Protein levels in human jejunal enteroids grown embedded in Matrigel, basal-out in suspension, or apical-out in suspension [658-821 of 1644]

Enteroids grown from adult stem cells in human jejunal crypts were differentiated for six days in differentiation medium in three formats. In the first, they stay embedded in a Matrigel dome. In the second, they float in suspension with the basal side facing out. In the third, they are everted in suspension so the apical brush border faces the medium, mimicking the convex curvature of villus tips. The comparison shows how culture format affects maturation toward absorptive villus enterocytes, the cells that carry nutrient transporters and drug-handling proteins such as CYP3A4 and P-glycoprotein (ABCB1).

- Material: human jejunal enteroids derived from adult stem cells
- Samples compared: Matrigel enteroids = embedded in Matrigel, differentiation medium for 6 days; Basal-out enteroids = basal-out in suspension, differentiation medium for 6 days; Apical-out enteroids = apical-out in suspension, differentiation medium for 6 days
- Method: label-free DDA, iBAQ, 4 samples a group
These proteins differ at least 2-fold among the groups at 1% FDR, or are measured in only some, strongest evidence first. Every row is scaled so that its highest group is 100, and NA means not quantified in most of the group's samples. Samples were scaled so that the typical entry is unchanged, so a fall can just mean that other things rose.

- HTRA1 – Serine protease HTRA1 [Q92743] — Matrigel enteroids = 17, Basal-out enteroids = 35, Apical-out enteroids = 100
- RCL1 – RNA 3'-terminal phosphate cyclase-like protein [Q9Y2P8] — Matrigel enteroids = 100, Basal-out enteroids = 56, Apical-out enteroids = 30
- Rps15 – Small ribosomal subunit protein uS19 [P62843] — Matrigel enteroids = 100, Basal-out enteroids = 77, Apical-out enteroids = 32
- HEATR1 – HEAT repeat-containing protein 1 [Q9H583] — Matrigel enteroids = 100, Basal-out enteroids = 71, Apical-out enteroids = 28
- ERCC2 – General transcription and DNA repair factor IIH helicase subunit XPD [P18074] — Matrigel enteroids = 24, Basal-out enteroids = 100, Apical-out enteroids = 87
- UGP2 – UTP--glucose-1-phosphate uridylyltransferase [Q16851] — Matrigel enteroids = 32, Basal-out enteroids = 61, Apical-out enteroids = 100
- RP2 – Protein XRP2 [O75695] — Matrigel enteroids = 34, Basal-out enteroids = 100, Apical-out enteroids = 81
- MUC17 – Mucin-17 [Q685J3] — Matrigel enteroids = 28, Basal-out enteroids = 100, Apical-out enteroids = 84
- Tead1/Tead3 – Transcriptional enhancer factor TEF-1 [P30051] — Matrigel enteroids = 100, Basal-out enteroids = 36, Apical-out enteroids = 19
- HDGF – Hepatoma-derived growth factor [P51858] — Matrigel enteroids = 38, Basal-out enteroids = 84, Apical-out enteroids = 100
- HEATR6 – HEAT repeat-containing protein 6 [Q6AI08] — Matrigel enteroids = 100, Basal-out enteroids = 29, Apical-out enteroids = 18
- SNX3 – Sorting nexin-3 [O60493] — Matrigel enteroids = 29, Basal-out enteroids = 100, Apical-out enteroids = 90
- CMPK1 – UMP-CMP kinase [P30085] — Matrigel enteroids = 37, Basal-out enteroids = 100, Apical-out enteroids = 97
- RAVER2 – Ribonucleoprotein PTB-binding 2 [Q9HCJ3] — Matrigel enteroids = 21, Basal-out enteroids = 100, Apical-out enteroids = 25
- HADHB – Trifunctional enzyme subunit beta, mitochondrial [P55084] — Matrigel enteroids = 30, Basal-out enteroids = 50, Apical-out enteroids = 100
- CLU – Clusterin [P10909] — Matrigel enteroids = 30, Basal-out enteroids = 26, Apical-out enteroids = 100
- MT-CO2 – Cytochrome c oxidase subunit 2 [P00403] — Matrigel enteroids = 43, Basal-out enteroids = 82, Apical-out enteroids = 100
- H1-0 – Histone H1.0 [P10922] — Matrigel enteroids = 38, Basal-out enteroids = 45, Apical-out enteroids = 100
- PDLIM5 – PDZ and LIM domain protein 5 [Q96HC4] — Matrigel enteroids = 33, Basal-out enteroids = 55, Apical-out enteroids = 100
- Ahcyl1 – S-adenosylhomocysteine hydrolase-like protein 1 [Q80SW1] — Matrigel enteroids = 30, Basal-out enteroids = 75, Apical-out enteroids = 100
- DDX18 – ATP-dependent RNA helicase DDX18 [Q9NVP1] — Matrigel enteroids = 100, Basal-out enteroids = 58, Apical-out enteroids = 33
- OSGEPL1 – tRNA N6-adenosine threonylcarbamoyltransferase, mitochondrial [Q9H4B0] — Matrigel enteroids = 100, Basal-out enteroids = 56, Apical-out enteroids = 24
- MGLL – Monoglyceride lipase [Q99685] — Matrigel enteroids = 24, Basal-out enteroids = 100, Apical-out enteroids = 76
- CD59 – CD59 glycoprotein [P13987] — Matrigel enteroids = 100, Basal-out enteroids = 37, Apical-out enteroids = 22
- TCF25 – Ribosome quality control complex subunit TCF25 [Q9BQ70] — Matrigel enteroids = 16, Basal-out enteroids = 17, Apical-out enteroids = 100
- FAM234A – Protein FAM234A [Q9H0X4] — Matrigel enteroids = 28, Basal-out enteroids = 100, Apical-out enteroids = 24
- URI1 – Unconventional prefoldin RPB5 interactor 1 [O94763] — Matrigel enteroids = 100, Basal-out enteroids = 30, Apical-out enteroids = 21
- COA3 – Cytochrome c oxidase assembly factor 3 homolog, mitochondrial [Q9Y2R0] — Matrigel enteroids = 39, Basal-out enteroids = 81, Apical-out enteroids = 100
- TBC1D22B – TBC1 domain family member 22B [Q9NU19] — Matrigel enteroids = 13, Basal-out enteroids = 74, Apical-out enteroids = 100
- RNF170 – E3 ubiquitin-protein ligase RNF170 [Q96K19] — Matrigel enteroids = 28, Basal-out enteroids = 35, Apical-out enteroids = 100
- GMPR – GMP reductase 1 [P36959] — Matrigel enteroids = 100, Basal-out enteroids = 23, Apical-out enteroids = 29
- COX5B – Cytochrome c oxidase subunit 5B, mitochondrial [P10606] — Matrigel enteroids = 32, Basal-out enteroids = 66, Apical-out enteroids = 100
- ARFGAP3 – ADP-ribosylation factor GTPase-activating protein 3 [Q9NP61] — Matrigel enteroids = 33, Basal-out enteroids = 62, Apical-out enteroids = 100
- SMAD4 – Mothers against decapentaplegic homolog 4 [Q13485] — Matrigel enteroids = 100, Basal-out enteroids = 68, Apical-out enteroids = 27
- WAPL – Wings apart-like protein homolog [Q7Z5K2] — Matrigel enteroids = 100, Basal-out enteroids = 100, Apical-out enteroids = 29
- GPC1 – Glypican-1 [P35052] — Matrigel enteroids = 100, Basal-out enteroids = 60, Apical-out enteroids = 11
- B3GNT7 – UDP-GlcNAc:betaGal beta-1,3-N-acetylglucosaminyltransferase 7 [Q8NFL0] — Matrigel enteroids = 14, Basal-out enteroids = 31, Apical-out enteroids = 100
- ARL2BP – ADP-ribosylation factor-like protein 2-binding protein [Q9Y2Y0] — Matrigel enteroids = 100, Basal-out enteroids = 29, Apical-out enteroids = 54
- FAF1 – FAS-associated factor 1 [Q9UNN5] — Matrigel enteroids = 100, Basal-out enteroids = 59, Apical-out enteroids = 34
- ABCC1 – Multidrug resistance-associated protein 1 [P33527] — Matrigel enteroids = 100, Basal-out enteroids = 71, Apical-out enteroids = 25
- NUMB – Protein numb homolog [P49757] — Matrigel enteroids = 37, Basal-out enteroids = 100, Apical-out enteroids = 74
- TPMT – Thiopurine S-methyltransferase [P51580] — Matrigel enteroids = 34, Basal-out enteroids = 75, Apical-out enteroids = 100
- LRRC20 – Leucine-rich repeat-containing protein 20 [Q8TCA0] — Matrigel enteroids = 100, Basal-out enteroids = 19, Apical-out enteroids = 24
- ZBTB7B – Zinc finger and BTB domain-containing protein 7B [O15156] — Matrigel enteroids = 27, Basal-out enteroids = 100, Apical-out enteroids = 32
- GLUD1/GLUD2 – Glutamate dehydrogenase 1, mitochondrial [P00367] — Matrigel enteroids = 37, Basal-out enteroids = 62, Apical-out enteroids = 100
- LDLR – Low-density lipoprotein receptor [P01130] — Matrigel enteroids = 72, Basal-out enteroids = 100, Apical-out enteroids = 30
- MTMR12 – Myotubularin-related protein 12 [Q9C0I1] — Matrigel enteroids = 19, Basal-out enteroids = 22, Apical-out enteroids = 100
- PRNP – Major prion protein [P04156] — Matrigel enteroids = 100, Basal-out enteroids = 54, Apical-out enteroids = 30
- PAFAH2 – Platelet-activating factor acetylhydrolase 2, cytoplasmic [Q99487] — Matrigel enteroids = 29, Basal-out enteroids = 54, Apical-out enteroids = 100
- DDX39A – ATP-dependent RNA helicase DDX39A [O00148] — Matrigel enteroids = 100, Basal-out enteroids = 74, Apical-out enteroids = 32
- CD99 – CD99 antigen [P14209] — Matrigel enteroids = 100, Basal-out enteroids = 60, Apical-out enteroids = 20
- LASP1 – LIM and SH3 domain protein 1 [Q14847] — Matrigel enteroids = 36, Basal-out enteroids = 36, Apical-out enteroids = 100
- ABCF2 – ATP-binding cassette sub-family F member 2 [Q9UG63] — Matrigel enteroids = 100, Basal-out enteroids = 69, Apical-out enteroids = 25
- EXOSC2 – Exosome complex component RRP4 [Q13868] — Matrigel enteroids = 100, Basal-out enteroids = 61, Apical-out enteroids = 37
- MIGA2 – Mitoguardin 2 [Q7L4E1] — Matrigel enteroids = 13, Basal-out enteroids = 32, Apical-out enteroids = 100
- RELL1 – RELT-like protein 1 [Q8IUW5] — Matrigel enteroids = 100, Basal-out enteroids = 23, Apical-out enteroids = 84
- MCU – Calcium uniporter protein, mitochondrial [Q8NE86] — Matrigel enteroids = 36, Basal-out enteroids = 100, Apical-out enteroids = 79
- WDR74 – WD repeat-containing protein 74 [Q6RFH5] — Matrigel enteroids = 100, Basal-out enteroids = 64, Apical-out enteroids = 16
- SLC25A16 – Solute carrier family 25 member 16 [P16260] — Matrigel enteroids = 19, Basal-out enteroids = 68, Apical-out enteroids = 100
- PPP1R14B – Protein phosphatase 1 regulatory subunit 14B [Q96C90] — Matrigel enteroids = 100, Basal-out enteroids = 23, Apical-out enteroids = 22
- PRDX5 – Peroxiredoxin-5, mitochondrial [P30044] — Matrigel enteroids = 37, Basal-out enteroids = 79, Apical-out enteroids = 100
- TRMT1 – tRNA (guanine(26)-N(2))-dimethyltransferase [Q9NXH9] — Matrigel enteroids = 100, Basal-out enteroids = 51, Apical-out enteroids = 26
- ZNF185 – Zinc finger protein 185 [O15231] — Matrigel enteroids = 100, Basal-out enteroids = 17, Apical-out enteroids = 61
- CLIC6 – Chloride intracellular channel protein 6 [Q96NY7] — Matrigel enteroids = 27, Basal-out enteroids = 100, Apical-out enteroids = 79
- SEC24A – Protein transport protein Sec24A [O95486] — Matrigel enteroids = 37, Basal-out enteroids = 92, Apical-out enteroids = 100
- SCP2 – Sterol carrier protein 2 [P22307] — Matrigel enteroids = 36, Basal-out enteroids = 55, Apical-out enteroids = 100
- ALDH6A1 – Methylmalonate-semialdehyde/malonate-semialdehyde dehydrogenase [acylating], mitochondrial [Q02252] — Matrigel enteroids = 28, Basal-out enteroids = 38, Apical-out enteroids = 100
- PDCD11 – Protein RRP5 homolog [Q14690] — Matrigel enteroids = 100, Basal-out enteroids = 62, Apical-out enteroids = 34
- PSMG3 – Proteasome assembly chaperone 3 [Q9BT73] — Matrigel enteroids = 100, Basal-out enteroids = 60, Apical-out enteroids = 27
- PARG – Poly(ADP-ribose) glycohydrolase [Q86W56] — Matrigel enteroids = 100, Basal-out enteroids = 82, Apical-out enteroids = 30
- MISP – Mitotic interactor and substrate of PLK1 [Q8IVT2] — Matrigel enteroids = 41, Basal-out enteroids = 55, Apical-out enteroids = 100
- SEPHS2 – Selenide, water dikinase 2 [Q99611] — Matrigel enteroids = 23, Basal-out enteroids = 66, Apical-out enteroids = 100
- PECR – Peroxisomal trans-2-enoyl-CoA reductase [Q9BY49] — Matrigel enteroids = 16, Basal-out enteroids = 75, Apical-out enteroids = 100
- Rragc/Rragd – Ras-related GTP-binding protein C [Q99K70] — Matrigel enteroids = 28, Basal-out enteroids = 39, Apical-out enteroids = 100
- ACSL5 – Long-chain-fatty-acid--CoA ligase 5 [Q9ULC5] — Matrigel enteroids = 27, Basal-out enteroids = 49, Apical-out enteroids = 100
- IFNGR1 – Interferon gamma receptor 1 [P15260] — Matrigel enteroids = 27, Basal-out enteroids = 93, Apical-out enteroids = 100
- MYO18A – Unconventional myosin-XVIIIa [Q92614] — Matrigel enteroids = 35, Basal-out enteroids = 87, Apical-out enteroids = 100
- MET – Hepatocyte growth factor receptor [P08581] — Matrigel enteroids = 100, Basal-out enteroids = 74, Apical-out enteroids = 18
- AAK1 – AP2-associated protein kinase 1 [Q2M2I8] — Matrigel enteroids = 28, Basal-out enteroids = 67, Apical-out enteroids = 100
- FAM3B – Protein FAM3B [P58499] — Matrigel enteroids = 33, Basal-out enteroids = 100, Apical-out enteroids = 62
- SEC31A – Protein transport protein Sec31A [O94979] — Matrigel enteroids = 40, Basal-out enteroids = 64, Apical-out enteroids = 100
- FAM83H – Protein FAM83H [Q6ZRV2] — Matrigel enteroids = 44, Basal-out enteroids = 100, Apical-out enteroids = 23
- SLC4A7 – Sodium bicarbonate cotransporter 3 [Q9Y6M7] — Matrigel enteroids = 17, Basal-out enteroids = 100, Apical-out enteroids = 47
- FKBP9 – Peptidyl-prolyl cis-trans isomerase FKBP9 [O95302] — Matrigel enteroids = 100, Basal-out enteroids = 28, Apical-out enteroids = 44
- TSPAN8 – Tetraspanin-8 [P19075] — Matrigel enteroids = 33, Basal-out enteroids = 96, Apical-out enteroids = 100
- ACAA1 – 3-ketoacyl-CoA thiolase, peroxisomal [P09110] — Matrigel enteroids = 44, Basal-out enteroids = 39, Apical-out enteroids = 100
- RAB3D – Ras-related protein Rab-3D [O95716] — Matrigel enteroids = 100, Basal-out enteroids = 92, Apical-out enteroids = 31
- PITPNM1 – Membrane-associated phosphatidylinositol transfer protein 1 [O00562] — Matrigel enteroids = 22, Basal-out enteroids = 72, Apical-out enteroids = 100
- NOSIP – Nitric oxide synthase-interacting protein [Q9Y314] — Matrigel enteroids = 25, Basal-out enteroids = 18, Apical-out enteroids = 100
- CD9 – CD9 antigen [P21926] — Matrigel enteroids = 100, Basal-out enteroids = 57, Apical-out enteroids = 40
- NUP210 – Nuclear pore membrane glycoprotein 210 [Q8TEM1] — Matrigel enteroids = 100, Basal-out enteroids = 26, Apical-out enteroids = 29
- TAPBP – Tapasin [O15533] — Matrigel enteroids = 31, Basal-out enteroids = 51, Apical-out enteroids = 100
- TRIM26 – Tripartite motif-containing protein 26 [Q12899] — Matrigel enteroids = 20, Basal-out enteroids = 40, Apical-out enteroids = 100
- UPP1 – Uridine phosphorylase 1 [Q16831] — Matrigel enteroids = 28, Basal-out enteroids = 48, Apical-out enteroids = 100
- NT5DC3 – 5'-nucleotidase domain-containing protein 3 [Q86UY8] — Matrigel enteroids = 100, Basal-out enteroids = 24, Apical-out enteroids = 46
- EMG1 – Ribosomal RNA small subunit methyltransferase NEP1 [Q92979] — Matrigel enteroids = 100, Basal-out enteroids = 99, Apical-out enteroids = 25
- ACAA2 – 3-ketoacyl-CoA thiolase, mitochondrial [P42765] — Matrigel enteroids = 39, Basal-out enteroids = 55, Apical-out enteroids = 100
- PSME1 – Proteasome activator complex subunit 1 [Q06323] — Matrigel enteroids = 40, Basal-out enteroids = 70, Apical-out enteroids = 100
- ACOT11 – Acyl-coenzyme A thioesterase 11 [Q8WXI4] — Matrigel enteroids = 19, Basal-out enteroids = 50, Apical-out enteroids = 100
- ZNF598 – E3 ubiquitin-protein ligase ZNF598 [Q86UK7] — Matrigel enteroids = 100, Basal-out enteroids = 69, Apical-out enteroids = 18
- HSPH1 – Heat shock protein 105 kDa [Q92598] — Matrigel enteroids = 99, Basal-out enteroids = 100, Apical-out enteroids = 42
- AASDHPPT – L-aminoadipate-semialdehyde dehydrogenase-phosphopantetheinyl transferase [Q9NRN7] — Matrigel enteroids = 100, Basal-out enteroids = 43, Apical-out enteroids = 20
- COL17A1 – Collagen alpha-1(XVII) chain [Q9UMD9] — Matrigel enteroids = 23, Basal-out enteroids = 100, Apical-out enteroids = 30
- FOXK1 – Forkhead box protein K1 [P85037] — Matrigel enteroids = 100, Basal-out enteroids = 90, Apical-out enteroids = 26
- Dcaf7 – DDB1- and CUL4-associated factor 7 [P61963] — Matrigel enteroids = 100, Basal-out enteroids = 64, Apical-out enteroids = 20
- NMI – N-myc-interactor [Q13287] — Matrigel enteroids = 29, Basal-out enteroids = 81, Apical-out enteroids = 100
- SEPSECS – O-phosphoseryl-tRNA(Sec) selenium transferase [Q9HD40] — Matrigel enteroids = 28, Basal-out enteroids = 52, Apical-out enteroids = 100
- QTRT2 – Queuine tRNA-ribosyltransferase accessory subunit 2 [Q9H974] — Matrigel enteroids = 100, Basal-out enteroids = 78, Apical-out enteroids = 18
- YBX2 – Y-box-binding protein 2 [Q9Y2T7] — Matrigel enteroids = 34, Basal-out enteroids = 100, Apical-out enteroids = 30
- SPECC1 – Cytospin-B [Q5M775] — Matrigel enteroids = 14, Basal-out enteroids = 35, Apical-out enteroids = 100
- VAPA – Vesicle-associated membrane protein-associated protein A [Q9P0L0] — Matrigel enteroids = 35, Basal-out enteroids = 57, Apical-out enteroids = 100
- TFG – Protein TFG [Q92734] — Matrigel enteroids = 32, Basal-out enteroids = 44, Apical-out enteroids = 100
- CDC42EP1 – Cdc42 effector protein 1 [Q00587] — Matrigel enteroids = 100, Basal-out enteroids = 65, Apical-out enteroids = 24
- TBC1D13 – TBC1 domain family member 13 [Q9NVG8] — Matrigel enteroids = 25, Basal-out enteroids = 54, Apical-out enteroids = 100
- SYK – Tyrosine-protein kinase SYK [P43405] — Matrigel enteroids = 30, Basal-out enteroids = 100, Apical-out enteroids = 84
- CPVL – Probable serine carboxypeptidase CPVL [Q9H3G5] — Matrigel enteroids = 100, Basal-out enteroids = 45, Apical-out enteroids = 39
- NAT10 – RNA cytidine acetyltransferase [Q9H0A0] — Matrigel enteroids = 100, Basal-out enteroids = 68, Apical-out enteroids = 27
- ALDH18A1 – Delta-1-pyrroline-5-carboxylate synthase [P54886] — Matrigel enteroids = 42, Basal-out enteroids = 82, Apical-out enteroids = 100
- PDK2 – [Pyruvate dehydrogenase (acetyl-transferring)] kinase isozyme 2, mitochondrial [Q15119] — Matrigel enteroids = 55, Basal-out enteroids = 27, Apical-out enteroids = 100
- Clp1 – Polyribonucleotide 5'-hydroxyl-kinase Clp1 [Q99LI9] — Matrigel enteroids = 100, Basal-out enteroids = 68, Apical-out enteroids = 34
- MST1R – Macrophage-stimulating protein receptor [Q04912] — Matrigel enteroids = 100, Basal-out enteroids = 80, Apical-out enteroids = 26
- PSMG2 – Proteasome assembly chaperone 2 [Q969U7] — Matrigel enteroids = 100, Basal-out enteroids = 73, Apical-out enteroids = 38
- MYRF – Myelin regulatory factor [Q9Y2G1] — Matrigel enteroids = 28, Basal-out enteroids = 100, Apical-out enteroids = 13
- MVP – Major vault protein [Q14764] — Matrigel enteroids = 43, Basal-out enteroids = 89, Apical-out enteroids = 100
- PXMP2 – Peroxisomal membrane protein 2 [Q9NR77] — Matrigel enteroids = 31, Basal-out enteroids = 53, Apical-out enteroids = 100
- KIF16B – Kinesin-like protein KIF16B [Q96L93] — Matrigel enteroids = 19, Basal-out enteroids = 63, Apical-out enteroids = 100
- EXOSC1 – Exosome complex component CSL4 [Q9Y3B2] — Matrigel enteroids = 100, Basal-out enteroids = 68, Apical-out enteroids = 28
- DDX47 – Probable ATP-dependent RNA helicase DDX47 [Q9H0S4] — Matrigel enteroids = 100, Basal-out enteroids = 65, Apical-out enteroids = 28
- SQLE – Squalene monooxygenase [Q14534] — Matrigel enteroids = 77, Basal-out enteroids = 100, Apical-out enteroids = 31
- POF1B – Protein POF1B [Q8WVV4] — Matrigel enteroids = 42, Basal-out enteroids = 100, Apical-out enteroids = 63
- SEC24D – Protein transport protein Sec24D [O94855] — Matrigel enteroids = 31, Basal-out enteroids = 61, Apical-out enteroids = 100
- SUPT16H – FACT complex subunit SPT16 [Q9Y5B9] — Matrigel enteroids = 100, Basal-out enteroids = 62, Apical-out enteroids = 39
- STK24 – Serine/threonine-protein kinase 24 [Q9Y6E0] — Matrigel enteroids = 41, Basal-out enteroids = 77, Apical-out enteroids = 100
- BPTF – Nucleosome-remodeling factor subunit BPTF [Q12830] — Matrigel enteroids = 100, Basal-out enteroids = 63, Apical-out enteroids = 15
- PYCR3 – Pyrroline-5-carboxylate reductase 3 [Q53H96] — Matrigel enteroids = 100, Basal-out enteroids = 37, Apical-out enteroids = 29
- GTF2I – General transcription factor II-I [P78347] — Matrigel enteroids = 100, Basal-out enteroids = 80, Apical-out enteroids = 38
- PSME4 – Proteasome activator complex subunit 4 [Q14997] — Matrigel enteroids = 100, Basal-out enteroids = 63, Apical-out enteroids = 27
- SCARB2 – Lysosome membrane protein 2 [Q14108] — Matrigel enteroids = 45, Basal-out enteroids = 63, Apical-out enteroids = 100
- ENO2 – Gamma-enolase [P09104] — Matrigel enteroids = 100, Basal-out enteroids = 26, Apical-out enteroids = 82
- DNAJB4 – DnaJ homolog subfamily B member 4 [Q9UDY4] — Matrigel enteroids = 30, Basal-out enteroids = 55, Apical-out enteroids = 100
- FECH – Ferrochelatase, mitochondrial [P22830] — Matrigel enteroids = 100, Basal-out enteroids = 49, Apical-out enteroids = 30
- H3c1 – Histone H3.1 [P68433] — Matrigel enteroids = 100, Basal-out enteroids = 88, Apical-out enteroids = 16
- PBXIP1 – Pre-B-cell leukemia transcription factor-interacting protein 1 [Q96AQ6] — Matrigel enteroids = 90, Basal-out enteroids = 35, Apical-out enteroids = 100
- OPLAH – 5-oxoprolinase [O14841] — Matrigel enteroids = 33, Basal-out enteroids = 95, Apical-out enteroids = 100
- PAAF1 – Proteasomal ATPase-associated factor 1 [Q9BRP4] — Matrigel enteroids = 100, Basal-out enteroids = 49, Apical-out enteroids = 30
- POR – NADPH--cytochrome P450 reductase [P16435] — Matrigel enteroids = 38, Basal-out enteroids = 62, Apical-out enteroids = 100
- CPS1 – Carbamoyl-phosphate synthase [ammonia], mitochondrial [P31327] — Matrigel enteroids = 24, Basal-out enteroids = 86, Apical-out enteroids = 100
- S100A16 – Protein S100-A16 [Q96FQ6] — Matrigel enteroids = 86, Basal-out enteroids = 100, Apical-out enteroids = 34
- ELP1 – Elongator complex protein 1 [O95163] — Matrigel enteroids = 100, Basal-out enteroids = 73, Apical-out enteroids = 37
- BDH1 – D-beta-hydroxybutyrate dehydrogenase, mitochondrial [Q02338] — Matrigel enteroids = 40, Basal-out enteroids = 92, Apical-out enteroids = 100
- METTL1 – tRNA (guanine-N(7)-)-methyltransferase [Q9UBP6] — Matrigel enteroids = 100, Basal-out enteroids = 64, Apical-out enteroids = 23
- ARRB2 – Beta-arrestin-2 [P32121] — Matrigel enteroids = 26, Basal-out enteroids = 49, Apical-out enteroids = 100
- GPKOW – G-patch domain and KOW motifs-containing protein [Q92917] — Matrigel enteroids = 75, Basal-out enteroids = 100, Apical-out enteroids = 18
- PEX11G – Peroxisomal membrane protein 11C [Q96HA9] — Matrigel enteroids = 28, Basal-out enteroids = 54, Apical-out enteroids = 100
- ANXA3 – Annexin A3 [P12429] — Matrigel enteroids = 49, Basal-out enteroids = 39, Apical-out enteroids = 100
- PDXK – Pyridoxal kinase [O00764] — Matrigel enteroids = 61, Basal-out enteroids = 44, Apical-out enteroids = 100
- ACADS – Short-chain specific acyl-CoA dehydrogenase, mitochondrial [P16219] — Matrigel enteroids = 34, Basal-out enteroids = 98, Apical-out enteroids = 100
- CSTF2 – Cleavage stimulation factor subunit 2 [P33240] — Matrigel enteroids = 100, Basal-out enteroids = 74, Apical-out enteroids = 41
- PSME2 – Proteasome activator complex subunit 2 [Q9UL46] — Matrigel enteroids = 41, Basal-out enteroids = 95, Apical-out enteroids = 100
- CD276 – CD276 antigen [Q5ZPR3] — Matrigel enteroids = 100, Basal-out enteroids = 28, Apical-out enteroids = 23
- DSG2 – Desmoglein-2 [Q14126] — Matrigel enteroids = 100, Basal-out enteroids = 99, Apical-out enteroids = 33
- NQO1 – NAD(P)H dehydrogenase [quinone] 1 [P15559] — Matrigel enteroids = 42, Basal-out enteroids = 42, Apical-out enteroids = 100
- GSTK1 – Glutathione S-transferase kappa 1 [Q9Y2Q3] — Matrigel enteroids = 35, Basal-out enteroids = 69, Apical-out enteroids = 100
- GPX4 – Phospholipid hydroperoxide glutathione peroxidase GPX4 [P36969] — Matrigel enteroids = 42, Basal-out enteroids = 80, Apical-out enteroids = 100